Arabidopsis thaliana leaf proteome across wild type and two pNHP transgenic lines (rows 1–178 of 715)

Leaves were taken from 28-day-old wild-type Arabidopsis plants and from two independent transgenic lines, pNHP1 and pNHP2, that were built to accumulate N-hydroxypipecolic acid (NHP). NHP is a lysine-derived signal that drives systemic acquired resistance, a whole-plant state of heightened immunity that normally follows a local infection. Whole-leaf protein extracts were compared by label-free mass spectrometry.

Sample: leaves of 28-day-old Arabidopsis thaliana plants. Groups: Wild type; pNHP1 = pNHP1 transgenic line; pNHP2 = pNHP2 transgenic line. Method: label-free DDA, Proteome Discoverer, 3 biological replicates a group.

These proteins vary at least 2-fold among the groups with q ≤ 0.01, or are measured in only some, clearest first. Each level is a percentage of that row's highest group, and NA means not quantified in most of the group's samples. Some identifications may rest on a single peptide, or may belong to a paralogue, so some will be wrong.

- CKL7 – Casein kinase 1-like protein 7; Wild type = 3, pNHP1 = 100, pNHP2 = 92
- VPS20.1 – Vacuolar protein sorting-associated protein 20 homolog 1; Wild type = 2, pNHP1 = 82, pNHP2 = 100
- VSR6 – Vacuolar-sorting receptor 6; Wild type = 4, pNHP1 = 96, pNHP2 = 100
- At5g18470 – Curculin-like (Mannose-binding) lectin family protein; Wild type = 3, pNHP1 = 87, pNHP2 = 100
- DMR6 – Protein DOWNY MILDEW RESISTANCE 6; Wild type = 4, pNHP1 = 95, pNHP2 = 100
- STP13 – Sugar transport protein 13; Wild type = 3, pNHP1 = 71, pNHP2 = 100
- DLO1 – Protein DMR6-LIKE OXYGENASE 1; Wild type = 4, pNHP1 = 50, pNHP2 = 100
- CHI – Endochitinase CHI; Wild type = 5, pNHP1 = 79, pNHP2 = 100
- At2g14610 – Pathogenesis-related protein 1; Wild type = 6, pNHP1 = 85, pNHP2 = 100
- COR15A – Protein COLD-REGULATED 15A, chloroplastic; Wild type = 100, pNHP1 = 6, pNHP2 = 9
- At1g75040 – Pathogenesis-related protein 5; Wild type = 8, pNHP1 = 82, pNHP2 = 100
- BG2 – Glucan endo-1,3-beta-glucosidase, acidic isoform; Wild type = 8, pNHP1 = 90, pNHP2 = 100
- MDAR3 – Monodehydroascorbate reductase 3; Wild type = 4, pNHP1 = 97, pNHP2 = 100
- EGC2 – EG45-like domain containing protein 2; Wild type = 8, pNHP1 = 88, pNHP2 = 100
- SRC2 – Protein SRC2 homolog; Wild type = 6, pNHP1 = 95, pNHP2 = 100
- VSR7 – Vacuolar-sorting receptor 7; Wild type = 7, pNHP1 = 83, pNHP2 = 100
- At1g68300 – Adenine nucleotide alpha hydrolases-like superfamily protein; Wild type = 7, pNHP1 = 100, pNHP2 = 99
- COR15B – Protein COLD-REGULATED 15B, chloroplastic; Wild type = 100, pNHP1 = 9, pNHP2 = 12
- AMT1-1 – Ammonium transporter 1 member 1; Wild type = 7, pNHP1 = 97, pNHP2 = 100
- At3g28540 – AAA-ATPase At3g28540; Wild type = 8, pNHP1 = 93, pNHP2 = 100
- CRK6 – Cysteine-rich receptor-like protein kinase 6; Wild type = 9, pNHP1 = 100, pNHP2 = 95
- HSP90-7 – Endoplasmin homolog; Wild type = 11, pNHP1 = 100, pNHP2 = 99
- At1g13470 – Protein of unknown function (DUF1262); Wild type = 6, pNHP1 = 100, pNHP2 = 96
- TRX5 – Thioredoxin H5; Wild type = 11, pNHP1 = 79, pNHP2 = 100
- CYP71B15 – Bifunctional dihydrocamalexate synthase/camalexin synthase; Wild type = 9, pNHP1 = 69, pNHP2 = 100
- APUM2 – Pumilio homolog 2; Wild type = 10, pNHP1 = 100, pNHP2 = 80
- MLO2 – MLO-like protein 2; Wild type = 10, pNHP1 = 94, pNHP2 = 100
- At1g35220 – unknown protein; Wild type = 100, pNHP1 = 10, pNHP2 = 11
- RLP23 – Receptor like protein 23; Wild type = 11, pNHP1 = 88, pNHP2 = 100
- PCR1 – Protein PLANT CADMIUM RESISTANCE 1; Wild type = 11, pNHP1 = 86, pNHP2 = 100
- UGT87A2 – UDP-glycosyltransferase 87A2; Wild type = 11, pNHP1 = 90, pNHP2 = 100
- PLP2 – Patatin-like protein 2; Wild type = 6, pNHP1 = 100, pNHP2 = 95
- CSD2 – Superoxide dismutase [Cu-Zn] 2, chloroplastic; Wild type = 10, pNHP1 = 100, pNHP2 = 42
- PAD4 – Lipase-like PAD4; Wild type = 11, pNHP1 = 92, pNHP2 = 100
- PUB1 – Probable ubiquitin conjugation factor E4; Wild type = 11, pNHP1 = 98, pNHP2 = 100
- At2g45180 – At2g45180; Wild type = 100, pNHP1 = 11, pNHP2 = 14
- LTPG5 – Non-specific lipid transfer protein GPI-anchored 5; Wild type = 11, pNHP1 = 73, pNHP2 = 100
- CRK40 – Cysteine-rich receptor-like protein kinase 40; Wild type = 11, pNHP1 = 92, pNHP2 = 100
- CORI3 – Cystine lyase CORI3; Wild type = 100, pNHP1 = 13, pNHP2 = 12
- PDS5A – Sister chromatid cohesion protein PDS5 homolog A; Wild type = 12, pNHP1 = 83, pNHP2 = 100
- RPL36AA – Large ribosomal subunit protein eL42z/eL42y; Wild type = 13, pNHP1 = 80, pNHP2 = 100
- PMAT1 – Phenolic glucoside malonyltransferase 1; Wild type = 11, pNHP1 = 82, pNHP2 = 100
- RH53 – DEAD-box ATP-dependent RNA helicase 53, mitochondrial; Wild type = 14, pNHP1 = 100, pNHP2 = 99
- PME41 – Probable pectinesterase/pectinesterase inhibitor 41; Wild type = 14, pNHP1 = 93, pNHP2 = 100
- CSD1 – Superoxide dismutase [Cu-Zn] 1; Wild type = 13, pNHP1 = 100, pNHP2 = 56
- HEL – Hevein-like preproprotein; Wild type = 14, pNHP1 = 87, pNHP2 = 100
- At1g15790 – unknown protein; Wild type = 15, pNHP1 = 93, pNHP2 = 100
- CRT3 – Calreticulin-3; Wild type = 15, pNHP1 = 100, pNHP2 = 99
- At1g21630 – Calcium-binding EF hand family protein; Wild type = 14, pNHP1 = 100, pNHP2 = 87
- GSTF7 – Glutathione S-transferase F7; Wild type = 16, pNHP1 = 83, pNHP2 = 100
- CRK4 – Cysteine-rich receptor-like protein kinase 4; Wild type = 16, pNHP1 = 96, pNHP2 = 100
- GSTF6 – Glutathione S-transferase F6; Wild type = 16, pNHP1 = 83, pNHP2 = 100
- CAM7 – Calmodulin-7; Wild type = 16, pNHP1 = 100, pNHP2 = 93
- AT1G65540 – LETM1-like protein; Wild type = 14, pNHP1 = 100, pNHP2 = 87
- SCPL45 – Serine carboxypeptidase-like 45; Wild type = 16, pNHP1 = 93, pNHP2 = 100
- AT1G66410 – Calmodulin 4; Wild type = 17, pNHP1 = 100, pNHP2 = 95
- LYK5 – Protein LYK5; Wild type = 11, pNHP1 = 86, pNHP2 = 100
- At1g80930 – At1g80930/F23A5_23; Wild type = 11, pNHP1 = 73, pNHP2 = 100
- TET8 – Tetraspanin-8; Wild type = 16, pNHP1 = 85, pNHP2 = 100
- At3g20800 – Cell differentiation, Rcd1-like protein; Wild type = 14, pNHP1 = 95, pNHP2 = 100
- CBP60B – Calmodulin-binding protein 60 B; Wild type = 17, pNHP1 = 100, pNHP2 = 90
- GSNAP – Gamma-soluble NSF attachment protein; Wild type = 100, pNHP1 = 17, pNHP2 = 17
- At5g56730 – Zinc protease PQQL-like; Wild type = 17, pNHP1 = 95, pNHP2 = 100
- At5g04885 – Glycosyl hydrolase family protein; Wild type = 17, pNHP1 = 82, pNHP2 = 100
- At4g14600 – Bet1-like protein At4g14600; Wild type = 17, pNHP1 = 100, pNHP2 = 99
- PAP1 – Probable inactive purple acid phosphatase 1; Wild type = 12, pNHP1 = 100, pNHP2 = 84
- LLP – Lectin-like protein; Wild type = 18, pNHP1 = 94, pNHP2 = 100
- At1g08370 – mRNA-decapping enzyme-like protein; Wild type = 13, pNHP1 = 84, pNHP2 = 100
- HIR3 – Hypersensitive-induced response protein 3; Wild type = 18, pNHP1 = 87, pNHP2 = 100
- PME17 – Probable pectinesterase/pectinesterase inhibitor 17; Wild type = 13, pNHP1 = 70, pNHP2 = 100
- At4g38550 – Arabidopsis phospholipase-like protein (PEARLI 4) family; Wild type = 18, pNHP1 = 100, pNHP2 = 99
- At2g18690 – Expressed protein; Wild type = 16, pNHP1 = 100, pNHP2 = 82
- SYP122 – Syntaxin-122; Wild type = 15, pNHP1 = 89, pNHP2 = 100
- At5g06830 – CDK5RAP3 protein homolog; Wild type = 13, pNHP1 = 100, pNHP2 = 52
- MIK2 – MDIS1-interacting receptor like kinase 2; Wild type = 16, pNHP1 = 100, pNHP2 = 99
- VSP2 – Vegetative storage protein 2; Wild type = 100, pNHP1 = 16, pNHP2 = 27
- LTPG13 – Non-specific lipid transfer protein GPI-anchored 13; Wild type = 19, pNHP1 = 85, pNHP2 = 100
- CRT2 – Calreticulin-2; Wild type = 20, pNHP1 = 100, pNHP2 = 100
- NHL3 – NDR1/HIN1-like protein 3; Wild type = 20, pNHP1 = 90, pNHP2 = 100
- NAD-ME1 – NAD-dependent malic enzyme 1, mitochondrial; Wild type = 20, pNHP1 = 100, pNHP2 = 91
- LRK10L-1.4 – LEAF RUST 10 DISEASE-RESISTANCE LOCUS RECEPTOR-LIKE PROTEIN KINASE-like 1.4; Wild type = 19, pNHP1 = 74, pNHP2 = 100
- At5g55450 – Bifunctional inhibitor/lipid-transfer protein/seed storage 2S albumin superfamily protein; Wild type = 19, pNHP1 = 84, pNHP2 = 100
- LECRK44 – L-type lectin-domain containing receptor kinase IV.4; Wild type = 7, pNHP1 = 19, pNHP2 = 100
- DJ1E – DJ-1 protein homolog E; Wild type = 16, pNHP1 = 79, pNHP2 = 100
- At4g39680 – SAP domain-containing protein; Wild type = 7, pNHP1 = 84, pNHP2 = 100
- CRRSP38 – Cysteine-rich repeat secretory protein 38; Wild type = 19, pNHP1 = 98, pNHP2 = 100
- EDS1 – Protein EDS1; Wild type = 10, pNHP1 = 100, pNHP2 = 97
- At5g55050 – GDSL esterase/lipase At5g55050; Wild type = 12, pNHP1 = 89, pNHP2 = 100
- P58IPK – DnaJ protein P58IPK homolog; Wild type = 17, pNHP1 = 92, pNHP2 = 100
- VPS35A – Vacuolar protein sorting-associated protein 35A; Wild type = 16, pNHP1 = 83, pNHP2 = 100
- At2g43620 – Endochitinase At2g43620; Wild type = 22, pNHP1 = 100, pNHP2 = 87
- At4g27740 – Protein yippee-like At4g27740; Wild type = 22, pNHP1 = 88, pNHP2 = 100
- CML27 – Probable calcium-binding protein CML27; Wild type = 21, pNHP1 = 83, pNHP2 = 100
- SDR3a – Short-chain dehydrogenase reductase 3a; Wild type = 18, pNHP1 = 95, pNHP2 = 100
- At4g01700 – Glycoside hydrolase family 19 catalytic domain-containing protein; Wild type = 23, pNHP1 = 93, pNHP2 = 100
- CWINV1 – Beta-fructofuranosidase, insoluble isoenzyme CWINV1; Wild type = 21, pNHP1 = 76, pNHP2 = 100
- NUDT6 – Nudix hydrolase 6; Wild type = 22, pNHP1 = 91, pNHP2 = 100
- GSTF3 – Glutathione S-transferase F3; Wild type = 23, pNHP1 = 85, pNHP2 = 100
- UGT85A1 – UDP-glycosyltransferase 85A1; Wild type = 18, pNHP1 = 100, pNHP2 = 99
- CRT1 – Calreticulin-1; Wild type = 22, pNHP1 = 100, pNHP2 = 98
- BIP3 – Heat shock 70 kDa protein BIP3; Wild type = 24, pNHP1 = 97, pNHP2 = 100
- VPS11 – Vacuolar protein-sorting-associated protein 11 homolog; Wild type = 80, pNHP1 = 16, pNHP2 = 100
- NDB2 – External alternative NAD(P)H-ubiquinone oxidoreductase B2, mitochondrial; Wild type = 24, pNHP1 = 93, pNHP2 = 100
- HIR1 – Hypersensitive-induced response protein 1; Wild type = 24, pNHP1 = 89, pNHP2 = 100
- DPMS1 – Dolichol-phosphate mannosyltransferase subunit 1; Wild type = 14, pNHP1 = 81, pNHP2 = 100
- RPI1 – Probable ribose-5-phosphate isomerase 1; Wild type = 17, pNHP1 = 84, pNHP2 = 100
- WAK1 – Wall-associated receptor kinase 1; Wild type = 25, pNHP1 = 94, pNHP2 = 100
- At5g48790 – LOW PSII ACCUMULATION protein (DUF1995); Wild type = 100, pNHP1 = 21, pNHP2 = 29
- At5g45510 – Probable disease resistance protein At5g45510; Wild type = 23, pNHP1 = 95, pNHP2 = 100
- PER34 – Peroxidase 34; Wild type = 25, pNHP1 = 86, pNHP2 = 100
- SARD4 – Protein SAR DEFICIENT 4; Wild type = 20, pNHP1 = 81, pNHP2 = 100
- IAN8 – Immune-associated nucleotide-binding protein 8; Wild type = 14, pNHP1 = 68, pNHP2 = 100
- TPC1 – Two pore calcium channel protein 1; Wild type = 21, pNHP1 = 87, pNHP2 = 100
- At1g65230 – Transmembrane protein, putative (DUF2358); Wild type = 100, pNHP1 = 44, pNHP2 = 24
- ALY4 – THO complex subunit 4D; Wild type = 25, pNHP1 = 89, pNHP2 = 100
- RPI4 – Probable ribose-5-phosphate isomerase 4, chloroplastic; Wild type = 100, pNHP1 = 24, pNHP2 = 22
- CLPX1 – CLP protease regulatory subunit CLPX1, mitochondrial; Wild type = 26, pNHP1 = 87, pNHP2 = 100
- PDCB1 – PLASMODESMATA CALLOSE-BINDING PROTEIN 1; Wild type = 100, pNHP1 = 21, pNHP2 = 21
- AT4G12290 – Amine oxidase; Wild type = 13, pNHP1 = 90, pNHP2 = 100
- GAMMA-ADR – AP-1 complex subunit gamma-1; Wild type = 23, pNHP1 = 99, pNHP2 = 100
- PER37 – Peroxidase 37; Wild type = 26, pNHP1 = 77, pNHP2 = 100
- CAR10 – Protein C2-DOMAIN ABA-RELATED 10; Wild type = 23, pNHP1 = 84, pNHP2 = 100
- FACE1 – CAAX prenyl protease 1 homolog; Wild type = 13, pNHP1 = 41, pNHP2 = 100
- BG3 – Probable glucan endo-1,3-beta-glucosidase BG3; Wild type = 25, pNHP1 = 98, pNHP2 = 100
- At3g13560 – Glucan endo-1,3-beta-glucosidase 4; Wild type = 25, pNHP1 = 89, pNHP2 = 100
- At3g19010 – 2-oxoglutarate (2OG) and Fe(II)-dependent oxygenase superfamily protein; Wild type = 22, pNHP1 = 94, pNHP2 = 100
- At3g53980 – (thale cress) hypothetical protein; Wild type = 26, pNHP1 = 100, pNHP2 = 70
- SEC5B – Exocyst complex component SEC5B; Wild type = 26, pNHP1 = 93, pNHP2 = 100
- VPS28-2 – Vacuolar protein sorting-associated protein 28 homolog 2; Wild type = 17, pNHP1 = 70, pNHP2 = 100
- At5g24810 – ABC1 family protein; Wild type = 22, pNHP1 = 100, pNHP2 = 94
- At4g12980 – Cytochrome b561 and DOMON domain-containing protein At4g12980; Wild type = 100, pNHP1 = 16, pNHP2 = 19
- At1g36280 – Adenylosuccinate lyase; Wild type = 100, pNHP1 = 38, pNHP2 = 29
- FLA16 – Fasciclin-like arabinogalactan protein 16; Wild type = 100, pNHP1 = 35, pNHP2 = 26
- CPK5 – Calcium-dependent protein kinase 5; Wild type = 27, pNHP1 = 97, pNHP2 = 100
- At3g59020 – Importin beta-like SAD2 homolog; Wild type = 27, pNHP1 = 100, pNHP2 = 91
- At3g50270 – Anthranilate N-hydroxycinnamoyl/benzoyltransferase-like protein; Wild type = 100, pNHP1 = 43, pNHP2 = 12
- At4g23670 – Bet v I/Major latex protein domain-containing protein; Wild type = 100, pNHP1 = 29, pNHP2 = 39
- CRK14 – Cysteine-rich receptor-like protein kinase 14; Wild type = 27, pNHP1 = 93, pNHP2 = 100
- CYP71B11 – Cytochrome P450 71B11; Wild type = 26, pNHP1 = 100, pNHP2 = 72
- PATL1 – Patellin-1; Wild type = 100, pNHP1 = 29, pNHP2 = 30
- PME61 – Probable pectinesterase/pectinesterase inhibitor 61; Wild type = 22, pNHP1 = 79, pNHP2 = 100
- PMD2 – Peroxisomal and mitochondrial division factor 2; Wild type = 28, pNHP1 = 100, pNHP2 = 96
- ORLIKE – Protein ORANGE-LIKE, chloroplastic; Wild type = 100, pNHP1 = 24, pNHP2 = 17
- WAK3 – Wall-associated receptor kinase 3; Wild type = 28, pNHP1 = 84, pNHP2 = 100
- KIN1 – Stress-induced protein KIN1; Wild type = 100, pNHP1 = 28, pNHP2 = 30
- GLN1-1 – Glutamine synthetase cytosolic isozyme 1-1; Wild type = 28, pNHP1 = 91, pNHP2 = 100
- WAK2 – Wall-associated receptor kinase 2; Wild type = 29, pNHP1 = 94, pNHP2 = 100
- GDPD5 – Glycerophosphodiester phosphodiesterase GDPD5; Wild type = 17, pNHP1 = 95, pNHP2 = 100
- GBSS1 – Granule-bound starch synthase 1, chloroplastic/amyloplastic; Wild type = 100, pNHP1 = 31, pNHP2 = 30
- PATL2 – Patellin-2; Wild type = 100, pNHP1 = 32, pNHP2 = 30
- UBP13 – Ubiquitin C-terminal hydrolase 13; Wild type = 26, pNHP1 = 98, pNHP2 = 100
- CAS1 – Cycloartenol synthase; Wild type = 100, pNHP1 = 34, pNHP2 = 25
- HSR4 – Protein HYPER-SENSITIVITY-RELATED 4; Wild type = 26, pNHP1 = 90, pNHP2 = 100
- CML12 – Calmodulin-like protein 12; Wild type = 29, pNHP1 = 91, pNHP2 = 100
- PMEI11 – Pectinesterase inhibitor 11; Wild type = 27, pNHP1 = 100, pNHP2 = 96
- SOBIR1 – Leucine-rich repeat receptor-like serine/threonine/tyrosine-protein kinase SOBIR1; Wild type = 29, pNHP1 = 100, pNHP2 = 100
- At5g25040 – Probable folate-biopterin transporter 5; Wild type = 28, pNHP1 = 100, pNHP2 = 100
- HSP90-6 – Heat shock protein 90-6, mitochondrial; Wild type = 28, pNHP1 = 100, pNHP2 = 97
- SOBER1 – Carboxylesterase SOBER1; Wild type = 29, pNHP1 = 95, pNHP2 = 100
- PDIL2-2 – Protein disulfide-isomerase like 2-2; Wild type = 28, pNHP1 = 100, pNHP2 = 85
- PDIL1-2 – Protein disulfide isomerase-like 1-2; Wild type = 30, pNHP1 = 93, pNHP2 = 100
- LSF2 – Phosphoglucan phosphatase LSF2, chloroplastic; Wild type = 100, pNHP1 = 22, pNHP2 = 31
- APR3 – 5'-adenylylsulfate reductase 3, chloroplastic; Wild type = 100, pNHP1 = 38, pNHP2 = 30
- KIN2 – Stress-induced protein KIN2; Wild type = 100, pNHP1 = 31, pNHP2 = 33
- P4H5 – Prolyl 4-hydroxylase 5; Wild type = 24, pNHP1 = 100, pNHP2 = 99
- CRK7 – Cysteine-rich receptor-like protein kinase 7; Wild type = 30, pNHP1 = 100, pNHP2 = 99
- At2g41250 – Haloacid dehalogenase-like hydrolase (HAD) superfamily protein; Wild type = 26, pNHP1 = 79, pNHP2 = 100
- SE – Serrate RNA effector molecule; Wild type = 29, pNHP1 = 100, pNHP2 = 92
- PNG1 – Peptide-N(4)-(N-acetyl-beta-glucosaminyl)asparagine amidase; Wild type = 27, pNHP1 = 100, pNHP2 = 89
- At4g18440 – Adenylosuccinate lyase; Wild type = 100, pNHP1 = 37, pNHP2 = 32
- SUC1 – Sucrose transport protein SUC1; Wild type = 30, pNHP1 = 96, pNHP2 = 100
- CYP89A9 – Cytochrome P450 89A9; Wild type = 16, pNHP1 = 100, pNHP2 = 98
- TOL1 – TOM1-like protein 1; Wild type = 30, pNHP1 = 96, pNHP2 = 100
- PIP2-1 – Aquaporin PIP2-1; Wild type = 100, pNHP1 = 32, pNHP2 = 32
- At1g07440 – Tropinone reductase homolog At1g07440; Wild type = 100, pNHP1 = 33, pNHP2 = 30
- SSL5 – Protein STRICTOSIDINE SYNTHASE-LIKE 5; Wild type = 20, pNHP1 = 78, pNHP2 = 100
- At2g20920 – (thale cress) hypothetical protein; Wild type = 100, pNHP1 = 51, pNHP2 = 23
- DIR20 – Dirigent protein 20; Wild type = 30, pNHP1 = 100, pNHP2 = 97

Many classic defence proteins are low in wild type and high in both pNHP lines. These include pathogenesis-related proteins 1 and 5, endochitinase CHI, the salicylic-acid hydroxylases DMR6 and DLO1, and camalexin synthase CYP71B15. The cold- and drought-responsive COR15A and COR15B show the reverse pattern, peaking in wild type and falling to about a tenth of that level in both transgenic lines.